Proteome time course of human iPSC differentiation into patterned motor neurons [1-114 of 689]

Human induced pluripotent stem cells were guided with small molecules toward patterned spinal motor neurons. Whole-cell lysates were taken at ten successive stages, from the starting stem cells to maturing neurons, sampled in duplicate and quantified with 10-plex isobaric tags. The exact days of sampling are not given, so the stages are only numbered in order.

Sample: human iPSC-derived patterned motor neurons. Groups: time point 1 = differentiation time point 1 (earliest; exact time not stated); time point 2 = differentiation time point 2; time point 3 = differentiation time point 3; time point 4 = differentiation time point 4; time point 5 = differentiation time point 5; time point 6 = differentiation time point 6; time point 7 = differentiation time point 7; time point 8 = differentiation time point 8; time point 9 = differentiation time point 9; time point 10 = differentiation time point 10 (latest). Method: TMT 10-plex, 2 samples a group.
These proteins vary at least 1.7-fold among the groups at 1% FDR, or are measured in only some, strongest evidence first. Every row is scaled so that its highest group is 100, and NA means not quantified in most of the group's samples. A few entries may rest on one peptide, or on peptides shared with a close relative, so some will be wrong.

| symbol | protein | time point 1 | time point 2 | time point 3 | time point 4 | time point 5 | time point 6 | time point 7 | time point 8 | time point 9 | time point 10 |
| --- | --- | --- | --- | --- | --- | --- | --- | --- | --- | --- | --- |
| SNCG | Gamma-synuclein | 6 | 9 | 11 | 23 | 75 | 79 | 96 | 83 | 100 | 85 |
| MAPT | Microtubule-associated protein tau | 3 | 5 | 8 | 8 | 20 | 23 | 40 | 56 | 85 | 100 |
| NEFL | Neurofilament light polypeptide | 3 | 4 | 8 | 10 | 32 | 32 | 46 | 69 | 78 | 100 |
| NEFM | Neurofilament medium polypeptide | 5 | 7 | 11 | 17 | 40 | 50 | 68 | 84 | 93 | 100 |
| INA | Alpha-internexin | 4 | 6 | 8 | 11 | 34 | 35 | 50 | 70 | 90 | 100 |
| NCAM1 | Neural cell adhesion molecule 1 | 6 | 8 | 15 | 31 | 63 | 29 | 48 | 65 | 77 | 100 |
| MAP2 | Microtubule-associated protein 2 | 8 | 9 | 15 | 30 | 63 | 56 | 73 | 77 | 100 | 98 |
| RBP1 | Retinol-binding protein 1 | 9 | 12 | 29 | 65 | 100 | 90 | 77 | 79 | 76 | 76 |
| RUFY3 | Protein RUFY3 | 8 | 10 | 17 | 25 | 56 | 54 | 62 | 79 | 80 | 100 |
| TPPP3 | Tubulin polymerization-promoting protein family member 3 | 4 | 6 | 18 | 52 | 100 | 67 | 72 | 55 | 55 | 49 |
| VSNL1 | Visinin-like protein 1 | 100 | 39 | 18 | 10 | 9 | 14 | 14 | 13 | 14 | 15 |
| TMSB10 | Thymosin beta-10 | 3 | 12 | 6 | 12 | 18 | 83 | 73 | 43 | 100 | 78 |
| TSC22D3 | TSC22 domain family protein 3 | 9 | 17 | 29 | 44 | 65 | 78 | 93 | 80 | 100 | 97 |
| DNMT3B | DNA (cytosine-5)-methyltransferase 3B | 100 | 53 | 25 | 16 | 16 | 15 | 13 | 13 | 13 | 12 |
| DPYSL4 | Dihydropyrimidinase-related protein 4 | 9 | 11 | 20 | 38 | 62 | 68 | 73 | 82 | 100 | 94 |
| CNRIP1 | CB1 cannabinoid receptor-interacting protein 1 | 10 | 9 | 17 | 23 | 39 | 58 | 53 | 77 | 88 | 100 |
| MEIS2 | Homeobox protein Meis2 | 8 | 12 | 55 | 77 | 91 | 100 | 97 | 90 | 89 | 83 |
| SNAP25 | Synaptosomal-associated protein 25 | 7 | 8 | 13 | 15 | 37 | 36 | 46 | 61 | 73 | 100 |
| UGP2 | UTP--glucose-1-phosphate uridylyltransferase | 100 | 57 | 24 | 15 | 15 | 16 | 16 | 16 | 16 | 16 |
| TAGLN3 | Transgelin-3 | 12 | 10 | 19 | 49 | 100 | 88 | 92 | 96 | 98 | 96 |
| CRABP1 | Cellular retinoic acid-binding protein 1 | 10 | 12 | 29 | 49 | 67 | 100 | 90 | 66 | 64 | 56 |
| TUBB3 | Tubulin beta-3 chain | 9 | 16 | 22 | 42 | 77 | 83 | 87 | 84 | 100 | 88 |
| P2RX3 | P2X purinoceptor 3 | 9 | 11 | 16 | 24 | 53 | 48 | 52 | 72 | 79 | 100 |
| PYCARD | Apoptosis-associated speck-like protein containing a CARD | 100 | 12 | 10 | 8 | 7 | 12 | 17 | 15 | 14 | 15 |
| RHOB | Rho-related GTP-binding protein RhoB | 8 | 14 | 23 | 35 | 64 | 62 | 83 | 82 | 99 | 100 |
| L1TD1 | LINE-1 type transposase domain-containing protein 1 | 100 | 83 | 25 | 13 | 10 | 13 | 15 | 12 | 14 | 13 |
| PALM | Paralemmin-1 | 13 | 14 | 29 | 45 | 77 | 54 | 58 | 86 | 70 | 100 |
| MAPRE3 | Microtubule-associated protein RP/EB family member 3 | 7 | 11 | 18 | 24 | 46 | 56 | 65 | 72 | 98 | 100 |
| DCLK1 | Serine/threonine-protein kinase DCLK1 | 13 | 15 | 27 | 32 | 61 | 61 | 61 | 89 | 95 | 100 |
| SPOCK1 | Testican-1 | 8 | 4 | 8 | 10 | 29 | 30 | 51 | 77 | 78 | 100 |
| PHYHIPL | Phytanoyl-CoA hydroxylase-interacting protein-like | 14 | 14 | 25 | 44 | 60 | 64 | 69 | 77 | 100 | 86 |
| GNAO1 | Guanine nucleotide-binding protein G(o) subunit alpha | 10 | 9 | 11 | 12 | 27 | 27 | 34 | 51 | 74 | 100 |
| CLDN6 | Claudin-6 | 100 | 88 | 33 | 17 | 12 | 13 | 15 | 12 | 9 | 12 |
| PPARD | Peroxisome proliferator-activated receptor delta | 4 | 5 | 16 | 10 | 5 | 83 | 75 | 89 | 83 | 100 |
| ISLR2 | Immunoglobulin superfamily containing leucine-rich repeat protein 2 | 7 | 15 | 11 | 15 | 25 | 28 | 45 | 57 | 83 | 100 |
| AKR1C1 | Aldo-keto reductase family 1 member C1 | 8 | 11 | 12 | 16 | 39 | 45 | 56 | 73 | 92 | 100 |
| NAPB | Beta-soluble NSF attachment protein | 12 | 18 | 24 | 30 | 67 | 70 | 87 | 77 | 100 | 98 |
| SNAP91 | Clathrin coat assembly protein AP180 | 9 | 16 | 22 | 22 | 41 | 45 | 59 | 81 | 81 | 100 |
| EPB41L1 | Band 4.1-like protein 1 | 7 | 14 | 22 | 18 | 32 | 30 | 39 | 59 | 69 | 100 |
| ATAT1 | Alpha-tubulin N-acetyltransferase 1 | 13 | 16 | 25 | 30 | 60 | 59 | 65 | 75 | 100 | 100 |
| TAGLN | Transgelin | 100 | 21 | 14 | 9 | 7 | 17 | 16 | 19 | 17 | 20 |
| ART4 | Ecto-ADP-ribosyltransferase 4 | 6 | 9 | 21 | 13 | 9 | 56 | 78 | 89 | 90 | 100 |
| STMN2 | Stathmin-2 | 6 | 8 | 12 | 18 | 43 | 55 | 76 | 80 | 84 | 100 |
| L1CAM | Neural cell adhesion molecule L1 | 12 | 12 | 15 | 22 | 57 | 34 | 53 | 64 | 89 | 100 |
| SRGAP3 | SLIT-ROBO Rho GTPase-activating protein 3 | 4 | 9 | 17 | 41 | 73 | 67 | 74 | 85 | 100 | 96 |
| CRMP1 | Dihydropyrimidinase-related protein 1 | 14 | 15 | 17 | 26 | 50 | 53 | 65 | 80 | 99 | 100 |
| SEPTIN5 | Septin-5 | 8 | 9 | 16 | 14 | 28 | 42 | 54 | 71 | 79 | 100 |
| MAP1B | Microtubule-associated protein 1B | 14 | 23 | 31 | 50 | 84 | 74 | 85 | 92 | 100 | 100 |
| MAPRE2 | Microtubule-associated protein RP/EB family member 2 | 13 | 21 | 25 | 29 | 50 | 56 | 68 | 73 | 100 | 98 |
| ENO2 | Gamma-enolase | 20 | 15 | 18 | 19 | 44 | 53 | 61 | 77 | 84 | 100 |
| GNG2 | Guanine nucleotide-binding protein G(I)/G(S)/G(O) subunit gamma-2 | 10 | 17 | 19 | 28 | 63 | 50 | 56 | 74 | 80 | 100 |
| ATP1A3 | Sodium/potassium-transporting ATPase subunit alpha-3 | 13 | 15 | 13 | 18 | 43 | 44 | 56 | 72 | 80 | 100 |
| POU5F1 | POU domain, class 5, transcription factor 1 | 100 | 67 | 25 | 26 | 19 | 24 | 17 | 16 | 17 | 15 |
| PODXL | Podocalyxin | 80 | 100 | 36 | 21 | 13 | 13 | 14 | 12 | 13 | 12 |
| DPYSL2 | Dihydropyrimidinase-related protein 2 | 17 | 20 | 29 | 41 | 59 | 62 | 77 | 84 | 100 | 100 |
| CFB | Complement factor B | 5 | 9 | 33 | 18 | 14 | 53 | 99 | 91 | 100 | 81 |
| NCALD | Neurocalcin-delta | 11 | 13 | 29 | 67 | 100 | 49 | 54 | 56 | 55 | 83 |
| HOXB5 | Homeobox protein Hox-B5 | 11 | 16 | 24 | 46 | 67 | 92 | 93 | 100 | 77 | 82 |
| NOVA1 | RNA-binding protein Nova-1 | 12 | 17 | 28 | 56 | 84 | 73 | 70 | 97 | 96 | 100 |
| GDAP1 | Ganglioside-induced differentiation-associated protein 1 | 14 | 17 | 19 | 30 | 53 | 53 | 73 | 71 | 100 | 94 |
| HSPA12A | Heat shock 70 kDa protein 12A | 12 | 17 | 22 | 30 | 52 | 64 | 68 | 69 | 89 | 100 |
| ELAVL3 | ELAV-like protein 3 | 5 | 7 | 14 | 36 | 64 | 96 | 82 | 88 | 100 | 87 |
| ODC1 | Ornithine decarboxylase | 10 | 23 | 41 | 34 | 26 | 80 | 100 | 90 | 90 | 66 |
| ELAVL2 | ELAV-like protein 2 | 15 | 10 | 21 | 55 | 100 | 94 | 66 | 76 | 92 | 81 |
| PAWR | PRKC apoptosis WT1 regulator protein | 100 | 43 | 28 | 23 | 16 | 17 | 20 | 16 | 16 | 14 |
| STXBP1 | Syntaxin-binding protein 1 | 15 | 16 | 20 | 25 | 49 | 46 | 57 | 66 | 88 | 100 |
| WNT5A | Protein Wnt-5a | 9 | 21 | 29 | 73 | 100 | 26 | 33 | 23 | 28 | 18 |
| EEF1A2 | Elongation factor 1-alpha 2 | 11 | 14 | 10 | 9 | 27 | 28 | 34 | 50 | 89 | 100 |
| PCSK1N | ProSAAS | 8 | 22 | 21 | 23 | 37 | 54 | 67 | 77 | 93 | 100 |
| TJP2 | Tight junction protein 2 | 100 | 82 | 45 | 25 | 18 | 26 | 29 | 20 | 25 | 22 |
| KPNA2 | Importin subunit alpha-1 | 100 | 62 | 40 | 25 | 19 | 19 | 19 | 21 | 21 | 20 |
| BDNF | Neurotrophic factor BDNF precursor form | 12 | 15 | 21 | 21 | 31 | 79 | 100 | 81 | 82 | 88 |
| FGD2 | FYVE, RhoGEF and PH domain-containing protein 2 | 5 | 8 | 24 | 14 | 10 | 70 | 81 | 100 | 78 | 96 |
| DPYSL5 | Dihydropyrimidinase-related protein 5 | 15 | 22 | 39 | 68 | 88 | 71 | 69 | 85 | 88 | 100 |
| SEPTIN3 | Neuronal-specific septin-3 | 16 | 14 | 15 | 24 | 50 | 53 | 66 | 70 | 98 | 100 |
| RTN4 | Reticulon-4 | 17 | 17 | 16 | 25 | 46 | 66 | 78 | 70 | 100 | 85 |
| GDI1 | Rab GDP dissociation inhibitor alpha | 14 | 17 | 24 | 38 | 64 | 78 | 84 | 86 | 100 | 93 |
| CTNNA2 | Catenin alpha-2 | 15 | 15 | 27 | 30 | 62 | 46 | 64 | 83 | 96 | 100 |
| MYT1 | Myelin transcription factor 1 | 13 | 20 | 22 | 34 | 73 | 92 | 100 | 76 | 70 | 66 |
| MOXD1 | DBH-like monooxygenase protein 1 | 13 | 21 | 50 | 100 | 92 | 56 | 54 | 57 | 45 | 52 |
| EPM2AIP1 | EPM2A-interacting protein 1 | 16 | 23 | 33 | 50 | 64 | 68 | 79 | 90 | 89 | 100 |
| DCX | Neuronal migration protein doublecortin | 7 | 21 | 15 | 29 | 65 | 66 | 72 | 94 | 96 | 100 |
| ATP6V1G2 | V-type proton ATPase subunit G 2 | 10 | 21 | 22 | 25 | 39 | 46 | 63 | 89 | 73 | 100 |
| STX12 | Syntaxin-12 | 20 | 18 | 27 | 32 | 54 | 56 | 70 | 71 | 92 | 100 |
| KIF5C | Kinesin heavy chain isoform 5C | 19 | 23 | 24 | 36 | 67 | 65 | 69 | 84 | 87 | 100 |
| SEPTIN6 | Septin-6 | 14 | 16 | 24 | 23 | 40 | 44 | 45 | 74 | 81 | 100 |
| GFRA1 | GDNF family receptor alpha-1 | 7 | 8 | 23 | 83 | 100 | 31 | 55 | 62 | 68 | 69 |
| CFI | Complement factor I | 11 | 12 | 38 | 22 | 14 | 54 | 76 | 93 | 79 | 100 |
| KIF21B | Kinesin-like protein KIF21B | 17 | 19 | 22 | 31 | 57 | 68 | 82 | 73 | 100 | 81 |
| FKBP11 | Peptidyl-prolyl cis-trans isomerase FKBP11 | 100 | 45 | 42 | 22 | 20 | 25 | 20 | 16 | 20 | 21 |
| CRABP2 | Cellular retinoic acid-binding protein 2 | 11 | 16 | 51 | 64 | 77 | 100 | 78 | 56 | 58 | 46 |
| TMOD2 | Tropomodulin-2 | 12 | 18 | 20 | 28 | 54 | 53 | 69 | 70 | 100 | 95 |
| DNM1 | Dynamin-1 | 22 | 18 | 29 | 30 | 60 | 46 | 61 | 73 | 89 | 100 |
| CAT | Catalase | 12 | 24 | 62 | 45 | 37 | 43 | 73 | 93 | 97 | 100 |
| PFN2 | Profilin-2 | 21 | 26 | 34 | 52 | 85 | 86 | 90 | 89 | 99 | 100 |
| SLC12A2 | Solute carrier family 12 member 2 | 17 | 44 | 63 | 100 | 81 | 68 | 61 | 67 | 68 | 67 |
| VIM | Vimentin | 24 | 21 | 70 | 100 | 91 | 52 | 57 | 53 | 50 | 50 |
| TUBB4A | Tubulin beta-4A chain | 10 | 10 | 20 | 18 | 33 | 39 | 43 | 64 | 73 | 100 |
| RPS19 | Small ribosomal subunit protein eS19 | 100 | 72 | 57 | 49 | 46 | 35 | 26 | 26 | 25 | 24 |
| GAP43 | Neuromodulin | 9 | 8 | 8 | 12 | 46 | 33 | 47 | 57 | 65 | 100 |
| GPRIN1 | G protein-regulated inducer of neurite outgrowth 1 | 10 | 17 | 15 | 20 | 40 | 43 | 57 | 85 | 74 | 100 |
| FABP3 | Fatty acid-binding protein, heart | 31 | 19 | 14 | 14 | 36 | 49 | 70 | 75 | 97 | 100 |
| ACTL6B | Actin-like protein 6B | 11 | 16 | 20 | 23 | 40 | 54 | 56 | 75 | 73 | 100 |
| PAK3 | Serine/threonine-protein kinase PAK 3 | 26 | 18 | 27 | 33 | 58 | 55 | 67 | 68 | 86 | 100 |
| EPCAM | Epithelial cell adhesion molecule | 49 | 100 | 27 | 16 | 12 | 23 | 22 | 13 | 15 | 14 |
| SEZ6L2 | Seizure 6-like protein 2 | 10 | 19 | 19 | 21 | 29 | 32 | 45 | 61 | 56 | 100 |
| NASP | Nuclear autoantigenic sperm protein | 100 | 79 | 67 | 61 | 38 | 39 | 35 | 27 | 23 | 21 |
| AK1 | Adenylate kinase isoenzyme 1 | 25 | 26 | 31 | 41 | 68 | 69 | 83 | 80 | 100 | 98 |
| GPSM1 | G-protein-signaling modulator 1 | 24 | 23 | 43 | 55 | 86 | 77 | 74 | 98 | 81 | 100 |
| HP1BP3 | Heterochromatin protein 1-binding protein 3 | 18 | 33 | 49 | 68 | 93 | 83 | 92 | 100 | 98 | 91 |
| PTMA | Prothymosin alpha | 100 | 44 | 38 | 50 | 40 | 20 | 14 | 20 | 9 | 19 |
| NES | Nestin | 23 | 28 | 67 | 100 | 76 | 66 | 64 | 59 | 53 | 51 |
| CORO7 | Coronin-7 | 20 | 24 | 41 | 43 | 61 | 74 | 85 | 80 | 100 | 95 |
| STX1B | Syntaxin-1B | 16 | 21 | 27 | 27 | 26 | 54 | 70 | 70 | 100 | 99 |

Stem-cell proteins such as DNMT3B and L1TD1, along with glycolytic LDHA and the UDP-glucose-producing enzyme UGP2, are highest at the first stage and then drop sharply. Neuronal cytoskeletal and synaptic proteins (neurofilaments NEFL and NEFM, alpha-internexin, tau, MAP2, SNAP25, GAP43) climb and peak near the last stages, while ribosomal proteins decline after the second stage. P2X3, better known from sensory neurons, also rises, which may point to some heterogeneity in the neuronal identities produced.